**Protein stability time course in cultured mouse preimplantation embryos treated with cycloheximide or MG132 [1-177 of 354]**

Early mouse preimplantation embryos were cultured for up to 12 hours untreated, with cycloheximide, or with MG132, and sampled every 3 hours. Cycloheximide blocks translation on the ribosome, so proteins that are turned over quickly are lost as they are degraded and not replaced. MG132 inhibits the proteasome, so proteins normally removed by ubiquitin-dependent degradation are spared or accumulate. Comparing the three series shows which proteins are short-lived in the embryo and which depend on the proteasome.

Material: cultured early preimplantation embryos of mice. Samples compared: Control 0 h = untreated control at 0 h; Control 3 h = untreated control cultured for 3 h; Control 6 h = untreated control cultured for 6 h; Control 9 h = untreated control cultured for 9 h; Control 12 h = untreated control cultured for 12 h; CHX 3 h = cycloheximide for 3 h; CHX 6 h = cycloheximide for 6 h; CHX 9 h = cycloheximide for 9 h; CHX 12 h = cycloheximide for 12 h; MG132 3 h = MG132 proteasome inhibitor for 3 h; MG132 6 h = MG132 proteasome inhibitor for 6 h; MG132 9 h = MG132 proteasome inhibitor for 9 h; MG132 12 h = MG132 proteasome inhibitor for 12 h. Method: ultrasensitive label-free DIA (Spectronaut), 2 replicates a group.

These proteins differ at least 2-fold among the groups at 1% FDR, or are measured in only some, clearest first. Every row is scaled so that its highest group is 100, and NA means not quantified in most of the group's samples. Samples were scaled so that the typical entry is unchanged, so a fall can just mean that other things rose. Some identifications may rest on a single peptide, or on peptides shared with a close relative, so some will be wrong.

Symbol,Protein id,Name,Control 0 h,Control 3 h,Control 6 h,Control 9 h,Control 12 h,CHX 3 h,CHX 6 h,CHX 9 h,CHX 12 h,MG132 3 h,MG132 6 h,MG132 9 h,MG132 12 h
Sfswap,Q3USH5,"Splicing factor, suppressor of white-apricot homolog",25,15,17,NA,100,18,NA,NA,NA,NA,NA,<1,NA
Rbm18,Q9CR83,Probable RNA-binding protein 18,78,61,49,43,44,23,22,NA,4,92,81,75,100
Ppp1r8,Q8R3G1,Nuclear inhibitor of protein phosphatase 1,NA,10,12,27,7,36,100,<1,NA,93,19,NA,<1
Trim75,Q3UWZ0,Tripartite motif-containing protein 75,73,89,87,98,90,35,21,16,9,77,84,100,96
Mocs1,Q5RKZ7,Molybdenum cofactor biosynthesis protein 1,57,38,29,30,85,84,<1,69,100,NA,25,43,24
H1-1,P43275,Histone H1.1,26,28,56,44,100,5,3,2,4,21,32,32,29
Nkiras1,Q8CEC5,NF-kappa-B inhibitor-interacting Ras-like protein 1,97,82,69,92,88,41,22,11,7,47,100,77,97
Zc3h3,Q8CHP0,Zinc finger CCCH domain-containing protein 3,21,34,82,87,100,13,4,4,49,16,22,40,37
Tpx2,A2APB8,Targeting protein for Xklp2,100,64,54,43,39,37,13,13,10,82,87,93,100
Kif20a,P97329,Kinesin-like protein KIF20A,92,65,46,51,43,33,12,8,11,92,86,86,100
Akirin2,B1AXD8,Akirin-2,100,78,24,20,21,42,11,10,10,89,84,68,63
Cenpe,Q6RT24,Centromere-associated protein E,83,63,75,83,100,28,18,16,11,38,42,78,73
Rbpms2,Q8VC52,RNA-binding protein with multiple splicing 2,98,60,36,30,10,81,91,72,93,80,89,100,89
H1-3,P43277,Histone H1.3,100,51,47,34,71,30,13,18,4,60,39,39,40
Ube2s,Q921J4,Ubiquitin-conjugating enzyme E2 S,88,81,79,80,90,52,25,18,12,91,100,92,92
Sin3a,Q60520,Paired amphipathic helix protein Sin3a,81,100,59,31,26,71,30,21,18,89,81,97,82
Parp12,Q8BZ20,Protein mono-ADP-ribosyltransferase PARP12,19,33,48,79,100,16,18,18,14,14,15,29,27
Hpf1,Q8CFE2,Histone PARylation factor 1,80,66,65,71,80,28,19,5,11,83,77,100,80
Aurka,P97477,Aurora kinase A,78,77,74,87,88,38,19,18,13,70,61,100,84
Nol10,Q5RJG1,Nucleolar protein 10,55,67,40,41,53,38,23,20,3,47,55,100,77
Prc1,Q99K43,Protein regulator of cytokinesis 1,100,60,41,50,54,35,23,23,14,47,51,93,82
Rbm38,Q62176,RNA-binding protein 38,49,45,67,44,15,20,18,17,21,58,100,82,79
Ptges3,Q9R0Q7,Prostaglandin E synthase 3,74,44,35,37,17,33,22,9,12,76,100,86,82
Sp2,Q9D2H6,Transcription factor Sp2,NA,NA,1,NA,72,NA,97,49,NA,100,NA,NA,NA
Orc6,Q9WUJ8,Origin recognition complex subunit 6,100,43,39,42,27,17,7,NA,NA,79,62,67,91
Akap4,Q60662,A-kinase anchor protein 4,NA,28,19,39,20,45,22,21,12,2,5,50,100
Nup35,Q8R4R6,Nucleoporin NUP35,11,63,100,57,40,85,71,56,40,43,35,58,73
Cat,P24270,Catalase,14,35,20,36,73,2,20,25,20,100,27,13,41
Esrp1,Q3US41,Epithelial splicing regulatory protein 1,100,57,42,33,18,63,59,46,55,79,75,84,79
Pabpn1l,Q5XFR0,Embryonic polyadenylate-binding protein 2,93,85,64,45,12,92,59,38,28,50,79,98,100
Pcgf1,Q8R023,Polycomb group RING finger protein 1,100,57,27,51,15,11,18,12,4,58,63,74,63
Gle1,Q8R322,mRNA export factor GLE1,60,42,42,42,62,18,21,18,6,67,57,71,100
Birc3,O08863,Baculoviral IAP repeat-containing protein 3,84,71,46,30,23,41,22,15,13,81,79,100,94
C4b,P01029,Complement C4-B,15,100,61,78,9,54,36,26,31,19,58,50,64
Cdt1,Q8R4E9,DNA replication factor Cdt1,96,100,27,24,21,90,23,14,15,86,94,86,83
Gmnn,O88513,Geminin,59,24,34,38,47,27,9,63,24,78,100,72,92
Btg4,O70552,Protein BTG4,64,70,57,57,51,35,27,20,15,60,83,100,92
Gapdhs,Q64467,"Glyceraldehyde-3-phosphate dehydrogenase, testis-specific",7,35,24,42,35,61,28,26,29,7,7,46,100
Ptx3,P48759,Pentraxin-related protein PTX3,4,100,25,9,18,37,17,13,18,91,17,12,12
Dbil5,O09035,Diazepam-binding inhibitor-like 5,4,36,31,53,25,67,29,24,23,9,29,45,100
Zfand5,O88878,AN1-type zinc finger protein 5,73,88,100,71,86,39,25,20,15,80,81,64,89
Syne2,Q6ZWQ0,Nesprin-2,49,NA,2,NA,100,NA,NA,72,57,NA,NA,NA,7
C3,P01027,Complement C3,19,100,79,80,12,71,41,33,43,32,78,50,66
Rbm10,Q99KG3,RNA-binding protein 10,7,23,42,39,25,64,73,100,12,11,11,24,9
Nuf2,Q99P69,Kinetochore protein Nuf2,77,83,77,86,86,61,36,27,12,70,74,100,98
Yap1,P46938,Transcriptional coactivator YAP1,28,34,72,98,100,26,21,23,25,33,34,28,41
Snw1,Q9CSN1,SNW domain-containing protein 1,18,15,10,100,9,19,23,11,3,14,14,14,12
Kifc1,Q9QWT9,Kinesin-like protein KIFC1,100,63,34,24,28,43,20,16,12,57,43,81,76
Mrps25,Q9D125,Small ribosomal subunit protein mS25,100,88,8,18,13,38,24,5,14,32,18,9,7
Igf2bp2,Q5SF07,Insulin-like growth factor 2 mRNA-binding protein 2,100,78,68,45,18,86,82,94,87,48,52,94,72
Usp19,Q3UJD6,Ubiquitin carboxyl-terminal hydrolase 19,63,72,60,66,61,48,37,31,24,78,87,100,89
Spdl1,Q923A2,Protein Spindly,100,61,60,56,44,75,39,26,20,81,74,80,77
Ccdc117,Q6PB51,Coiled-coil domain-containing protein 117,62,85,65,56,34,57,33,26,27,77,100,91,79
Eif4enif1,Q9EST3,Eukaryotic translation initiation factor 4E transporter,74,69,76,46,21,79,73,100,94,55,60,75,71
Klhl8,P59280,Kelch-like protein 8,53,54,75,89,100,30,23,15,20,51,55,60,59
Astl,Q6HA09,Astacin-like metalloendopeptidase,100,38,18,21,17,35,42,44,29,41,34,55,43
Sap30,O88574,Histone deacetylase complex subunit SAP30,79,85,78,48,32,49,27,19,15,66,100,97,95
Ndc80,Q9D0F1,Kinetochore protein NDC80 homolog,81,77,81,72,80,57,28,17,16,79,71,91,100
Smu1,Q3UKJ7,WD40 repeat-containing protein SMU1,62,100,87,77,55,61,48,39,24,89,87,91,98
Sdc1,P18828,Syndecan-1,71,92,55,48,40,41,59,15,44,100,57,38,54
Mphosph6,Q9D1Q1,M-phase phosphoprotein 6,82,75,73,35,33,48,22,22,17,78,84,100,78
Phf1,Q9Z1B8,PHD finger protein 1,92,75,90,97,100,39,34,23,27,71,56,96,97
Stk35,Q80ZW0,Serine/threonine-protein kinase 35,54,66,46,37,28,38,18,36,NA,58,67,96,100
Fbxo28,Q8BIG4,F-box only protein 28,100,66,39,17,21,73,20,13,NA,72,58,97,99
Tmem42,Q9CR22,Transmembrane protein 42,15,24,70,82,81,64,91,100,98,36,27,34,34
Nusap1,Q9ERH4,Nucleolar and spindle-associated protein 1,100,61,35,34,34,46,25,17,12,71,86,59,65
Dnal4,Q9DCM4,Dynein axonemal light chain 4,44,66,77,81,100,47,24,20,15,58,65,52,63
Crnkl1,P63154,Crooked neck-like protein 1,70,90,91,91,77,52,48,34,26,92,86,94,100
Nat10,Q8K224,RNA cytidine acetyltransferase,70,49,60,67,100,44,64,94,4,67,34,55,73
Bcl7c,O08664,B-cell CLL/lymphoma 7 protein family member C,51,54,91,100,85,32,30,26,24,53,76,62,72
Cdca3,Q99M54,Cell division cycle-associated protein 3,69,23,48,47,54,11,4,10,8,39,69,30,100
Ankrd17,Q99NH0,Ankyrin repeat domain-containing protein 17,47,45,53,81,100,37,34,32,27,36,36,52,45
Pard6b,Q9JK83,Partitioning defective 6 homolog beta,72,57,77,59,96,15,26,48,25,65,48,85,100
Gatad2a,Q8CHY6,Transcriptional repressor p66 alpha,100,55,52,33,20,61,39,24,21,61,53,80,59
Hjurp,Q6PG16,Holliday junction recognition protein,100,94,89,72,51,47,16,50,14,82,93,93,92
Sall4,Q8BX22,Sal-like protein 4,97,85,68,55,39,80,50,35,26,69,64,100,89
Plk1,Q07832,Serine/threonine-protein kinase PLK1,100,72,66,76,90,72,48,40,24,77,65,91,83
Fbln1,Q08879,Fibulin-1,100,43,20,19,13,36,25,24,26,64,29,42,11
Syf2,Q9D198,Pre-mRNA-splicing factor SYF2,71,78,73,66,52,46,34,26,20,75,100,82,80
Sugp1,Q8CH02,SURP and G-patch domain-containing protein 1,99,68,79,59,90,95,100,100,6,96,85,79,51
Kif2c,Q922S8,Kinesin-like protein KIF2C,100,60,51,53,61,45,29,26,20,36,37,68,56
Zswim3,Q8CFL8,Zinc finger SWIM domain-containing protein 3,95,96,82,61,47,61,63,30,36,100,90,100,94
Hexim2,Q3TVI4,Protein HEXIM2,12,67,100,54,34,66,78,59,68,57,32,42,51
Kif20b,Q80WE4,Kinesin-like protein KIF20B,100,71,35,38,38,39,22,17,17,52,58,97,98
Raver1,Q9CW46,Ribonucleoprotein PTB-binding 1,52,79,65,64,58,63,33,32,16,64,66,100,77
Lrba,Q9ESE1,Lipopolysaccharide-responsive and beige-like anchor protein,61,45,54,49,54,57,76,40,12,55,33,51,100
Rfpl4a,Q8VH31,Ret finger protein-like 4A,78,87,88,98,83,54,48,39,32,84,97,100,98
Ccndbp1,Q3TVC7,Cyclin-D1-binding protein 1,73,85,96,100,99,64,57,35,29,76,91,75,87
Ccna2,P51943,Cyclin-A2,12,12,34,72,100,NA,NA,NA,NA,21,32,33,40
Taf9b,Q6NZA9,Transcription initiation factor TFIID subunit 9B,47,70,40,15,81,14,9,23,NA,53,100,59,62
Dclk2,Q6PGN3,Serine/threonine-protein kinase DCLK2,49,47,60,82,100,38,39,37,30,40,34,47,49
Raly,Q64012,RNA-binding protein Raly,58,62,72,86,100,47,41,25,21,40,36,66,77
Dazl,Q64368,Deleted in azoospermia-like,89,66,55,22,33,74,69,62,70,70,62,100,94
Bmp15,Q9Z0L4,Bone morphogenetic protein 15,100,68,36,28,25,51,36,36,22,64,72,66,47
Cdca5,Q9CPY3,Sororin,53,97,100,96,78,13,NA,34,NA,71,63,56,52
Larp4b,Q6A0A2,La-related protein 4B,100,66,55,46,25,80,84,76,79,57,59,79,76
Rgs2,O08849,Regulator of G-protein signaling 2,85,70,40,39,22,30,18,14,NA,88,100,86,70
Nsmce3,Q9CPR8,Non-structural maintenance of chromosomes element 3 homolog,81,88,100,48,69,56,31,22,23,97,88,80,69
Hmces,Q8R1M0,Abasic site processing protein HMCES,79,81,88,86,100,64,47,44,30,70,72,64,58
Dusp14,Q9JLY7,Dual specificity protein phosphatase 14,69,85,77,100,94,45,47,37,34,89,81,83,95
S100a9,P31725,Protein S100-A9,NA,35,78,NA,11,77,47,83,100,58,NA,41,15
Psip1,Q99JF8,PC4 and SFRS1-interacting protein,60,44,58,79,100,29,23,27,21,49,46,68,61
Prickle1,Q3U5C7,Prickle-like protein 1,21,25,51,100,95,NA,NA,19,NA,8,32,23,41
H1.8,Q8VIK3,Histone H1.8,86,85,100,54,72,41,29,30,24,37,40,73,55
Rbm4b,Q8VE92,RNA-binding protein 4B,53,58,31,44,48,41,64,31,8,83,30,73,100
Vcan,Q62059,Versican core protein,100,54,27,21,22,43,32,18,31,53,30,26,22
Nfrkb,Q6PIJ4,Nuclear factor related to kappa-B-binding protein,71,79,96,100,61,58,32,24,17,76,64,85,79
Tp53bp1,P70399,TP53-binding protein 1,55,98,100,91,55,80,65,44,32,83,69,94,90
Cst3,P21460,Cystatin-C,100,67,42,24,20,82,34,30,24,90,78,47,36
Tdrd1,Q99MV1,Tudor domain-containing protein 1,100,76,52,46,49,65,46,33,28,72,74,83,81
Suz12,Q80U70,Polycomb protein Suz12,13,26,39,52,100,15,11,11,13,20,19,30,42
Ptbp1,P17225,Polypyrimidine tract-binding protein 1,28,46,57,100,88,30,32,33,24,21,31,57,45
Med10,Q9CXU0,Mediator of RNA polymerase II transcription subunit 10,75,72,53,62,35,49,36,17,19,92,100,75,80
Med17,Q8VCD5,Mediator of RNA polymerase II transcription subunit 17,84,81,56,33,18,78,46,27,36,100,97,90,95
Ybx3,Q9JKB3,Y-box-binding protein 3,100,30,23,11,25,37,21,22,28,57,44,54,40
Dcaf7,P61963,DDB1- and CUL4-associated factor 7,70,55,44,63,100,49,34,27,22,65,68,72,71
Helq,Q2VPA6,Helicase POLQ-like,28,35,51,88,100,21,30,23,20,35,35,32,52
Tet3,Q8BG87,Methylcytosine dioxygenase TET3,89,86,100,86,100,56,40,35,29,71,62,96,80
Dsn1,Q9CYC5,Kinetochore-associated protein DSN1 homolog,60,83,100,76,67,58,46,34,31,71,67,57,62
Mcm10,Q0VBD2,Protein MCM10 homolog,50,46,78,100,64,47,12,NA,NA,24,39,76,29
Hk2,O08528,Hexokinase-2,12,40,52,46,42,100,20,25,24,34,68,36,61
Ssu72,Q9CY97,RNA polymerase II subunit A C-terminal domain phosphatase SSU72,85,73,67,71,67,67,40,31,29,72,100,87,78
Iap,P03975,IgE-binding protein,100,69,59,42,22,56,78,58,95,39,55,95,60
Dbndd1,Q9CZ00,Dysbindin domain-containing protein 1,23,27,47,100,78,61,98,69,94,32,27,43,60
Znf771,Q8BJ90,Zinc finger protein 771,40,91,100,17,31,34,40,47,94,40,31,40,69
Zfyve21,Q8VCM3,Zinc finger FYVE domain-containing protein 21,34,49,62,100,83,25,26,32,21,49,74,69,66
Akap9,Q70FJ1,A-kinase anchor protein 9,100,48,50,13,33,52,14,48,43,20,13,53,15
Ticrr,Q8BQ33,Treslin,14,15,37,73,59,23,24,100,100,22,78,58,53
Odf2,A3KGV1,Outer dense fiber protein 2,18,49,46,51,63,80,37,41,45,22,26,70,100
Plat,P11214,Tissue-type plasminogen activator,100,55,40,33,33,42,29,35,24,34,54,76,57
Cfap97,Q6ZPR1,Cilia- and flagella-associated protein 97,36,34,65,69,100,18,26,21,20,48,37,42,54
Kdm1b,Q8CIG3,Lysine-specific histone demethylase 1B,86,61,72,75,100,52,50,37,40,62,63,55,63
Espl1,P60330,Separin,93,60,44,44,54,47,43,28,24,72,73,89,100
Mier2,Q3U3N0,Mesoderm induction early response protein 2,60,81,70,81,49,45,43,31,21,81,82,72,100
Edrf1,Q6GQV7,Erythroid differentiation-related factor 1,68,84,100,90,88,63,42,43,31,85,72,94,86
Nkrf,Q8BY02,NF-kappa-B-repressing factor,39,13,23,52,62,37,46,49,100,71,52,47,78
Aurkc,O88445,Aurora kinase C,86,96,81,98,70,54,40,34,23,68,79,100,66
Mcm3ap,Q9WUU9,Germinal-center associated nuclear protein,61,100,73,97,77,62,56,35,21,66,67,91,84
Diras2,Q5PR73,GTP-binding protein Di-Ras2,74,82,70,57,49,57,52,32,28,89,60,85,100
Gdf9,Q07105,Growth/differentiation factor 9,100,66,47,32,28,50,36,31,30,73,60,63,48
Dcp1a,Q91YD3,mRNA-decapping enzyme 1A,35,62,100,96,84,47,48,57,43,46,58,60,55
Atxn2l,Q7TQH0,Ataxin-2-like protein,74,74,96,100,94,50,42,43,41,68,82,81,75
Nedd1,P33215,Protein NEDD1,79,59,39,34,49,53,30,31,20,75,83,71,100
Arhgap11a,Q80Y19,Rho GTPase-activating protein 11A,69,62,24,18,32,22,NA,NA,NA,71,68,90,100
Zar1,Q80SU3,Zygote arrest protein 1,100,68,58,48,33,75,72,74,69,47,46,81,71
Fam199x,Q8K2D0,Protein FAM199X,NA,16,44,100,92,NA,NA,NA,NA,NA,21,17,37
Esrp2,Q8K0G8,Epithelial splicing regulatory protein 2,88,59,48,37,23,76,87,58,82,98,67,100,96
Talpid3,E9PV87,Protein TALPID3,93,80,73,91,91,65,54,25,24,84,73,91,100
Btbd10,Q80X66,BTB/POZ domain-containing protein 10,82,82,85,85,100,66,59,41,35,69,65,93,87
Smndc1,Q8BGT7,Survival of motor neuron-related-splicing factor 30,49,40,37,16,41,50,37,64,100,33,26,41,35
Zswim1,Q9CWV7,Zinc finger SWIM domain-containing protein 1,38,47,58,71,100,36,50,20,23,55,20,58,67
Kif4,P33174,Chromosome-associated kinesin KIF4,100,49,35,33,39,49,36,29,27,42,36,69,65
Ddx21,Q9JIK5,Nucleolar RNA helicase 2,58,34,51,67,72,42,70,100,16,23,44,55,75
Tmem41b,Q8K1A5,Transmembrane protein 41B,26,41,75,68,69,48,98,100,75,25,19,33,32
Cttnbp2nl,Q99LJ0,CTTNBP2 N-terminal-like protein,36,40,63,77,100,26,40,27,32,43,45,37,42
Rpl4,Q9D8E6,Large ribosomal subunit protein uL4,100,65,60,60,68,76,66,76,61,34,34,74,56
Wee2,Q66JT0,Wee1-like protein kinase 2,53,81,100,77,65,63,51,46,33,63,60,66,60
Gpx6,Q91WR8,Glutathione peroxidase 6,100,68,63,59,28,84,50,23,44,60,89,56,66
Phf14,Q9D4H9,PHD finger protein 14,63,57,67,87,100,59,65,66,53,30,43,61,58
Afap1l2,Q5DTU0,Actin filament-associated protein 1-like 2,59,70,90,89,100,52,54,52,42,62,57,65,71
Pias1,O88907,E3 SUMO-protein ligase PIAS1,95,76,37,24,46,50,NA,20,24,90,100,60,95
Rpl29,P47915,Large ribosomal subunit protein eL29,95,100,83,18,49,70,25,82,60,52,40,47,21
Ccdc134,Q8C7V8,Coiled-coil domain-containing protein 134,80,79,44,39,24,75,58,28,24,100,79,51,68
Gtse1,Q8R080,G2 and S phase-expressed protein 1,69,79,100,67,83,77,26,30,25,64,56,66,65
Ypel5,P62700,Protein yippee-like 5,45,56,60,46,47,42,50,20,26,70,95,100,93
Ppp1r12a,Q9DBR7,Protein phosphatase 1 regulatory subunit 12A,100,65,57,55,72,73,34,27,32,70,65,69,68
Ccno,P0C242,Cyclin-O,64,73,59,57,48,57,37,28,45,100,96,96,83
Ddx5,Q61656,Probable ATP-dependent RNA helicase DDX5,92,81,79,79,80,66,51,44,34,53,57,100,87
Kif23,E9Q5G3,Kinesin-like protein KIF23,100,77,77,75,87,64,48,49,38,53,52,85,77
Cbx2,P30658,Chromobox protein homolog 2,82,79,100,98,83,65,51,36,33,60,64,76,80
Dclre1a,Q9JIC3,DNA cross-link repair 1A protein,98,100,70,69,45,73,60,48,31,80,81,98,85
Med15,Q924H2,Mediator of RNA polymerase II transcription subunit 15,57,64,89,100,87,56,33,26,33,69,75,67,74
Ezhip,B1B0V2,EZH inhibitory protein,25,52,100,83,95,65,58,95,96,42,37,47,48
Htra1,Q9R118,Serine protease HTRA1,100,61,46,35,33,53,54,49,49,57,44,45,39
Cd36,Q08857,Platelet glycoprotein 4,39,49,48,23,29,51,53,50,100,61,50,55,40
Q9D454,Q9D454,Uncharacterized protein CXorf49 homolog,100,72,57,30,66,74,41,66,64,28,21,62,27
Fpgs,P48760,"Folylpolyglutamate synthase, mitochondrial",48,69,81,100,85,53,50,50,33,51,64,65,71

Mitotic and spindle regulators such as Tpx2, Kif20a, Aurka, Prc1, Cenpe and the APC/C-associated E2 Ube2s fall steadily under cycloheximide but are largely retained under MG132, the pattern expected of short-lived proteins cleared by the proteasome during the cell cycle. Linker histones H1.1 and H1.3 also drop sharply without new translation. Untreated embryos keep developing over the 12 hours, so some shifts between control time points reflect stage progression, not only turnover.